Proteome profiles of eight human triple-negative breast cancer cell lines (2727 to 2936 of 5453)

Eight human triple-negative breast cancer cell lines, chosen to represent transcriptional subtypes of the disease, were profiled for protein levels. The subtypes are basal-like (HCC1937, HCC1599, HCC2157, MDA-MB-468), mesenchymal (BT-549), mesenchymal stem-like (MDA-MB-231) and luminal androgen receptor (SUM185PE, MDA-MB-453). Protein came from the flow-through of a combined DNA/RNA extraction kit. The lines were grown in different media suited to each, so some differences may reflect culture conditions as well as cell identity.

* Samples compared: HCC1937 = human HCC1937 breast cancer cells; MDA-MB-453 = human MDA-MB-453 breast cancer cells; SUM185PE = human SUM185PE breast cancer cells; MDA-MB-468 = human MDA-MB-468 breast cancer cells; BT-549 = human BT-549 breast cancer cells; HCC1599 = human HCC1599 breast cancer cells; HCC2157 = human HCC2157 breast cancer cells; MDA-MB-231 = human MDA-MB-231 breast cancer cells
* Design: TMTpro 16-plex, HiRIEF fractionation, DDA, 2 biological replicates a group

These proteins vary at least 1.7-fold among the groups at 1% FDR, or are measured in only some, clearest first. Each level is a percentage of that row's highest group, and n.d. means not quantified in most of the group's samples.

Gene,Description,HCC1937,MDA-MB-453,SUM185PE,MDA-MB-468,BT-549,HCC1599,HCC2157,MDA-MB-231
PSMD5,26S proteasome non-ATPase regulatory subunit 5,70,85,100,45,53,59,59,53
PARP16,Protein mono-ADP-ribosyltransferase PARP16,59,100,52,57,43,94,72,49
DIMT1,DIM1 rRNA methyltransferase and ribosome maturation factor,47,50,43,63,74,62,100,87
MOB3A,MOB kinase activator 3A,35,37,50,49,59,51,43,100
MPDZ,Multiple PDZ domain protein,50,43,46,47,75,52,100,73
MPP1,55 kDa erythrocyte membrane protein,52,50,35,35,52,36,53,100
TRIM38,E3 ubiquitin-protein ligase TRIM38,71,42,42,100,47,45,54,100
SFRP1,Secreted frizzled-related protein 1,76,35,35,45,46,98,100,36
NPTXR,Neuronal pentraxin receptor,100,41,63,49,36,54,57,37
ARHGEF40,Rho guanine nucleotide exchange factor 40,49,36,46,50,73,44,100,58
MBOAT2,Membrane-bound glycerophospholipid O-acyltransferase 2,34,61,100,49,39,36,23,38
ABCD1,ATP-binding cassette sub-family D member 1,36,99,45,56,46,48,100,49
MLX,Max-like protein X,57,37,62,38,41,100,61,62
RAD54B,DNA repair and recombination protein RAD54B,49,55,36,51,73,54,100,50
DBNDD1,dysbindin domain containing 1,100,77,95,60,32,67,59,31
COBLL1,Cordon-bleu protein-like 1,89,90,51,74,100,49,62,50
PTPMT1,Phosphatidylglycerophosphatase and protein-tyrosine phosphatase 1,100,72,74,81,37,63,89,73
PKM,Pyruvate kinase PKM,100,37,56,66,71,41,49,70
SECISBP2,Selenocysteine insertion sequence-binding protein 2,46,42,100,60,48,58,50,59
HMGCS1,"Hydroxymethylglutaryl-CoA synthase, cytoplasmic",80,63,38,59,53,100,61,38
CCDC126,coiled-coil domain containing 126,42,83,77,100,30,53,35,38
CCNDBP1,Cyclin-D1-binding protein 1,100,67,41,44,42,49,44,96
PTDSS2,Phosphatidylserine synthase 2,31,52,48,48,63,43,76,100
SCLY,Selenocysteine lyase,42,83,79,75,70,89,59,100
CENATAC,centrosomal AT-AC splicing factor,100,46,70,41,52,55,40,84
GSTK1,Glutathione S-transferase kappa 1,100,34,37,72,35,35,73,44
CHD7,Chromodomain-helicase-DNA-binding protein 7,51,41,64,51,50,100,77,37
DEPTOR,DEP domain-containing mTOR-interacting protein,36,47,51,37,35,100,82,48
BCLAF1,Bcl-2-associated transcription factor 1,47,44,53,37,55,70,100,36
MRNIP,MRN complex interacting protein,49,35,38,100,29,74,44,49
STAT5B,Signal transducer and activator of transcription 5B,40,30,45,67,59,100,99,71
ACOT11,Acyl-coenzyme A thioesterase 11,100,26,83,68,27,28,31,46
RPP40,Ribonuclease P protein subunit p40,43,73,41,100,81,60,60,62
ZNF608,Zinc finger protein 608,53,38,58,100,41,53,46,53
AMACR,alpha-methylacyl-CoA racemase,100,96,38,48,43,52,54,52
REPS2,RalBP1-associated Eps domain-containing protein 2,50,70,42,100,38,71,79,82
AFG1L,AFG1-like ATPase,60,53,43,64,54,44,46,100
SYNE4,Nesprin-4,61,44,49,61,36,100,59,39
PNO1,RNA-binding protein PNO1,54,50,52,76,67,95,100,71
ARHGAP44,Rho GTPase activating protein 44,68,51,100,49,60,61,69,41
FDFT1,Squalene synthase,48,46,71,57,100,36,65,38
ERLIN1,Erlin-1,40,49,58,43,83,44,49,100
KIAA1217,Sickle tail protein homolog,46,65,81,49,50,47,100,45
PPP6R1,Serine/threonine-protein phosphatase 6 regulatory subunit 1,100,47,92,67,78,46,43,72
PUSL1,tRNA pseudouridine synthase-like 1,64,85,66,88,41,79,100,58
DNAAF10,Dynein axonemal assembly factor 10,45,46,47,60,46,100,57,58
ARAP3,"Arf-GAP with Rho-GAP domain, ANK repeat and PH domain-containing protein 3",74,34,97,47,31,34,33,100
BCORL1,BCL-6 corepressor-like protein 1,52,61,46,61,69,100,54,58
BPI,bactericidal permeability increasing protein,59,46,42,79,56,100,95,79
STK38,Serine/threonine-protein kinase 38,54,46,40,67,56,57,93,100
ENSP00000437122.1,novel protein,55,35,36,100,67,40,51,80
BRD3,Bromodomain-containing protein 3,50,48,100,40,37,63,72,37
ATP6V0A4,ATPase H+ transporting V0 subunit a4,45,42,100,79,36,40,38,67
BLVRB,Flavin reductase (NADPH),84,100,73,74,41,89,48,56
BMP4,Bone morphogenetic protein 4,52,79,54,37,100,43,41,57
ATP2B1,ATPase plasma membrane Ca2+ transporting 1,46,51,84,43,100,44,35,94
PPCS,Phosphopantothenate--cysteine ligase,46,100,57,77,48,47,64,67
GDPD1,Lysophospholipase D GDPD1,37,39,100,54,38,96,58,54
SPANXC,Sperm protein associated with the nucleus on the X chromosome C,38,37,50,37,50,37,31,100
PPP1R37,Protein phosphatase 1 regulatory subunit 37,42,89,100,67,40,37,58,57
CLN3,"CLN3 lysosomal/endosomal transmembrane protein, battenin",26,68,34,36,100,28,50,35
PDE4DIP,Myomegalin,57,100,100,59,43,48,53,64
SPATS2,Spermatogenesis-associated serine-rich protein 2,79,92,63,63,100,55,45,60
KAT6B,Histone acetyltransferase KAT6B,55,100,93,61,56,62,98,48
SLC25A13,"Electrogenic aspartate/glutamate antiporter SLC25A13, mitochondrial",38,51,100,47,57,55,85,50
STX2,Syntaxin-2,47,39,54,35,100,44,40,54
SIRT7,NAD-dependent protein deacetylase sirtuin-7,93,37,73,100,72,99,81,69
SGCE,sarcoglycan epsilon,60,55,49,45,100,59,79,48
XPA,DNA repair protein complementing XP-A cells,100,35,43,54,44,37,39,52
ATG7,Ubiquitin-like modifier-activating enzyme ATG7,47,37,43,30,100,42,29,45
RCCD1,RCC1 domain-containing protein 1,88,66,45,56,60,67,100,70
CYRIB,CYFIP-related Rac1 interactor B,100,47,94,52,79,71,54,61
PGM5,Phosphoglucomutase-like protein 5,100,39,46,40,93,45,42,40
SP3,Sp3 transcription factor,77,100,68,70,49,63,39,57
ZNF888,Zinc finger protein 888,100,50,88,61,49,42,52,48
SH3BGRL,Adapter SH3BGRL,88,100,65,45,92,43,32,74
CDK17,Cyclin-dependent kinase 17,52,70,100,53,73,54,48,77
MYDGF,Myeloid-derived growth factor,57,65,83,49,94,46,70,100
GDPGP1,GDP-D-glucose phosphorylase 1,60,46,58,44,57,100,67,41
BBC3,"Bcl-2-binding component 3, isoforms 1/2",60,36,100,37,53,46,32,38
GCDH,"Glutaryl-CoA dehydrogenase, mitochondrial",69,78,43,76,50,67,100,54
MEA1,male-enhanced antigen 1,58,79,43,87,65,46,31,100
NACC2,Nucleus accumbens-associated protein 2,42,46,76,53,66,47,100,64
STOML2,"Stomatin-like protein 2, mitochondrial",53,48,39,58,62,49,100,43
SFR1,Swi5-dependent recombination DNA repair protein 1 homolog,100,53,37,55,69,41,36,63
FUT11,GDP-fucose protein O-fucosyltransferase 4,37,50,84,43,100,41,95,51
ZNF114,Zinc finger protein 114,87,89,39,37,50,57,78,100
BCL9,BCL9 transcription coactivator,44,50,95,55,49,100,66,42
LY75-CD302,LY75-CD302 readthrough,56,50,42,100,51,47,69,70
SSH3,Protein phosphatase Slingshot homolog 3,71,88,100,69,35,52,59,53
IPMK,Inositol polyphosphate multikinase,49,100,95,65,55,53,75,56
ACADM,"Medium-chain specific acyl-CoA dehydrogenase, mitochondrial",87,45,92,90,86,74,100,67
ERGIC1,Endoplasmic reticulum-Golgi intermediate compartment protein 1,43,100,94,49,45,48,62,53
RTN4,Reticulon-4,40,42,67,43,38,100,37,42
IFFO2,Intermediate filament family orphan 2,100,49,40,66,45,97,86,75
TARBP2,RISC-loading complex subunit TARBP2,54,48,100,55,55,40,48,55
GGCX,gamma-glutamyl carboxylase,38,42,44,46,56,29,100,45
TALDO1,Transaldolase,57,99,55,78,47,91,91,100
DBF4,DBF4 zinc finger,57,100,42,58,70,96,61,84
DHDDS,Dehydrodolichyl diphosphate synthase complex subunit DHDDS,46,51,46,74,100,67,90,56
TMEM9B,Transmembrane protein 9B,73,68,90,68,77,41,84,100
GRHL1,Grainyhead-like protein 1 homolog,76,85,100,88,42,91,80,48
TRMT61B,"tRNA (adenine(58)-N(1))-methyltransferase, mitochondrial",97,47,100,84,73,68,89,62
AIF1L,Allograft inflammatory factor 1-like,59,43,88,88,35,100,54,35
SCAI,Protein SCAI,41,86,69,45,54,100,81,59
RUNDC1,RUN domain-containing protein 1,68,86,100,63,41,60,57,51
NIBAN2,Protein Niban 2,80,56,94,53,84,70,49,100
RAB18,Ras-related protein Rab-18,80,54,95,57,72,48,100,70
TPP1,Tripeptidyl-peptidase 1,51,54,100,42,37,40,41,54
STARD4,StAR-related lipid transfer protein 4,71,44,70,58,100,44,48,71
ZXDC,Zinc finger protein ZXDC,72,71,71,60,37,100,79,47
NT5C2,Cytosolic purine 5'-nucleotidase,69,39,77,80,58,73,65,100
ZC3H6,zinc finger CCCH-type containing 6,87,48,100,76,52,57,39,51
NFX1,Transcriptional repressor NF-X1,47,72,44,44,83,73,100,71
HERC4,Probable E3 ubiquitin-protein ligase HERC4,41,38,52,57,100,35,52,68
ARHGEF7,Rho guanine nucleotide exchange factor 7,85,54,96,72,100,87,47,76
GBE1,"1,4-alpha-glucan-branching enzyme",52,57,42,48,75,41,60,100
KAT6A,Histone acetyltransferase KAT6A,52,63,68,48,67,100,41,44
CLIC4,Chloride intracellular channel protein 4,93,36,87,87,88,60,84,100
BICD2,Protein bicaudal D homolog 2,100,32,56,59,68,55,39,64
CORO1B,Coronin-1B,49,100,85,87,52,46,48,63
SYTL4,Synaptotagmin-like protein 4,65,69,83,100,46,56,54,64
ZNF622,Cytoplasmic 60S subunit biogenesis factor ZNF622,66,44,55,68,72,60,66,100
HPRT1,Hypoxanthine-guanine phosphoribosyltransferase,100,46,37,43,54,37,37,46
TNK1,Non-receptor tyrosine-protein kinase TNK1,80,86,87,90,48,67,100,59
COL4A1,collagen type IV alpha 1 chain,63,48,46,54,100,50,46,71
MBTD1,MBT domain-containing protein 1,38,56,57,50,36,100,63,35
TMEM245,Transmembrane protein 245,48,26,100,27,44,42,54,68
EFNB3,Ephrin-B3,66,39,52,46,100,60,52,42
CASD1,N-acetylneuraminate (7)9-O-acetyltransferase,42,100,43,38,50,36,42,44
CLSPN,Claspin,67,67,34,100,80,46,30,82
TTF2,Transcription termination factor 2,57,42,38,65,92,95,100,56
BOLA1,BolA-like protein 1,68,55,30,64,48,100,83,33
WIPI1,WD repeat domain phosphoinositide-interacting protein 1,38,36,75,54,34,100,61,64
CPNE8,copine 8,55,52,47,93,49,81,100,98
PACC1,Proton-activated chloride channel,42,45,45,70,56,58,100,62
SIPA1L2,signal induced proliferation associated 1 like 2,40,72,58,52,56,100,81,38
PFKFB3,"6-phosphofructo-2-kinase/fructose-2,6-biphosphatase 3",53,49,42,55,58,80,100,56
DSC2,Desmocollin-2,66,53,42,55,38,100,65,35
PREX1,"Phosphatidylinositol 3,4,5-trisphosphate-dependent Rac exchanger 1 protein",52,61,58,48,41,82,100,37
DNAJB5,DnaJ homolog subfamily B member 5,59,81,35,52,100,44,67,72
DHPS,Deoxyhypusine synthase,100,61,38,63,96,68,58,74
TUFT1,Tuftelin,41,46,48,55,82,100,37,54
LACTB,"Serine beta-lactamase-like protein LACTB, mitochondrial",50,80,50,54,58,44,92,100
SLC43A3,solute carrier family 43 member 3,60,64,43,55,76,51,100,78
B3GALT6,"Beta-1,3-galactosyltransferase 6",49,46,45,59,100,47,46,47
PRRC1,Protein PRRC1,59,69,100,51,53,42,64,53
REEP1,receptor accessory protein 1,42,54,39,60,35,53,100,35
SLC67A1,Solute carrier family 67 member A1,36,100,34,93,25,39,43,42
NUF2,Kinetochore protein Nuf2,100,43,34,64,83,77,47,71
CEP68,Centrosomal protein of 68 kDa,45,51,48,55,44,100,46,46
SQLE,Squalene monooxygenase,46,44,42,36,76,88,100,32
BCL10,BCL10 immune signaling adaptor,50,30,44,65,100,39,35,58
CERT1,ceramide transporter 1,52,100,88,55,58,49,42,73
TTC39A,tetratricopeptide repeat domain 39A,49,69,99,74,35,100,89,43
PTPRJ,Receptor-type tyrosine-protein phosphatase eta,57,51,61,56,81,42,45,100
CEP41,Centrosomal protein of 41 kDa,61,35,47,58,88,62,61,100
IMMP1L,inner mitochondrial membrane peptidase subunit 1,60,85,70,100,46,89,55,50
LIG3,DNA ligase 3,44,100,54,58,48,94,80,62
SMG8,Nonsense-mediated mRNA decay factor SMG8,61,62,61,34,74,95,100,88
ZNHIT6,Box C/D snoRNA protein 1,74,56,44,68,54,100,75,69
PPTC7,Protein phosphatase PTC7 homolog,44,49,100,39,63,46,47,72
ABHD14B,Putative protein-lysine deacylase ABHD14B,92,71,46,61,53,95,99,100
NFIC,Nuclear factor 1 C-type,67,100,42,72,67,72,61,79
BRD2,bromodomain containing 2,41,43,51,36,49,72,100,34
MYLK,myosin light chain kinase,53,50,53,67,45,52,71,100
SUGP2,SURP and G-patch domain-containing protein 2,47,71,94,79,68,100,87,52
TMF1,TATA element modulatory factor,100,55,78,58,59,39,28,59
CRYBG2,Beta/gamma crystallin domain-containing protein 2,83,47,66,100,42,40,40,46
KIF11,Kinesin-like protein KIF11,48,71,39,58,100,75,61,84
STRBP,Spermatid perinuclear RNA-binding protein,57,65,70,54,51,100,81,44
MOCS3,Adenylyltransferase and sulfurtransferase MOCS3,49,60,100,48,53,73,95,45
USP3,ubiquitin specific peptidase 3,59,94,100,66,56,99,37,64
PPP3CA,Protein phosphatase 3 catalytic subunit alpha,89,75,89,87,58,76,43,100
CISD1,CDGSH iron-sulfur domain-containing protein 1,48,46,95,76,71,57,100,80
ELOVL4,Very long chain fatty acid elongase 4,50,42,60,60,62,100,61,47
HOMEZ,Homeobox and leucine zipper protein Homez,72,44,100,51,48,57,52,33
VRK2,Serine/threonine-protein kinase VRK2,60,59,61,100,40,61,60,64
AGAP1,"Arf-GAP with GTPase, ANK repeat and PH domain-containing protein 1",39,77,100,58,52,77,62,54
TRIP6,Thyroid receptor-interacting protein 6,67,75,42,73,94,76,100,74
PGGT1B,Geranylgeranyl transferase type-1 subunit beta,47,58,100,43,58,63,60,55
MTERF3,"Transcription termination factor 3, mitochondrial",67,50,48,66,72,71,100,59
SRP54,Signal recognition particle subunit SRP54,58,100,72,57,58,53,46,73
PRKCD,Protein kinase C delta type,71,100,86,60,31,49,91,70
TPD52,Tumor protein D52,70,39,50,37,32,67,100,33
PTPRK,Receptor-type tyrosine-protein phosphatase kappa,45,51,58,63,84,100,66,49
MDC1,Mediator of DNA damage checkpoint protein 1,87,62,51,63,57,100,47,62
LMO7,LIM domain 7,73,31,100,34,35,39,38,63
TPX2,Targeting protein for Xklp2,100,49,34,50,73,79,50,64
TJP1,Tight junction protein 1,100,88,54,72,66,56,41,89
YARS2,"Tyrosine--tRNA ligase, mitochondrial",60,69,73,53,46,51,100,68
HARS2,"Histidine--tRNA ligase, mitochondrial",48,63,59,62,61,43,100,47
MAPK3,Mitogen-activated protein kinase 3,90,100,81,59,48,54,53,56
TFB1M,"Dimethyladenosine transferase 1, mitochondrial",66,80,47,62,57,100,70,57
FAM234A,Protein FAM234A,100,92,73,57,73,45,52,62
CCSER2,Serine-rich coiled-coil domain-containing protein 2,48,46,47,62,62,100,41,49
GDAP1,ganglioside induced differentiation associated protein 1,100,65,70,33,54,80,84,38
DCAF7,DDB1 and CUL4 associated factor 7,51,58,67,53,49,100,83,48
RAP2B,Ras-related protein Rap-2b,100,43,36,67,65,62,48,68
RFK,Riboflavin kinase,69,34,100,68,79,64,72,85
TCAF2,TRPM8 channel-associated factor 2,53,81,80,55,46,51,100,57
APTX,Aprataxin,44,91,45,51,58,69,100,41
MAGED2,Melanoma-associated antigen D2,48,82,57,82,87,51,100,82
DNASE2,Deoxyribonuclease-2-alpha,100,70,38,94,45,70,89,49
DNAJC3,DnaJ homolog subfamily C member 3,100,51,68,63,66,46,41,60
DLG5,Disks large homolog 5,40,46,100,65,44,40,43,45
ATG14,Beclin 1-associated autophagy-related key regulator,57,76,76,53,69,49,44,100
CDC25B,M-phase inducer phosphatase 2,68,49,69,49,100,85,71,50
SEC23A,Protein transport protein Sec23A,40,42,100,35,59,38,39,70
CRISPLD2,cysteine rich secretory protein LCCL domain containing 2,61,39,41,70,100,58,38,61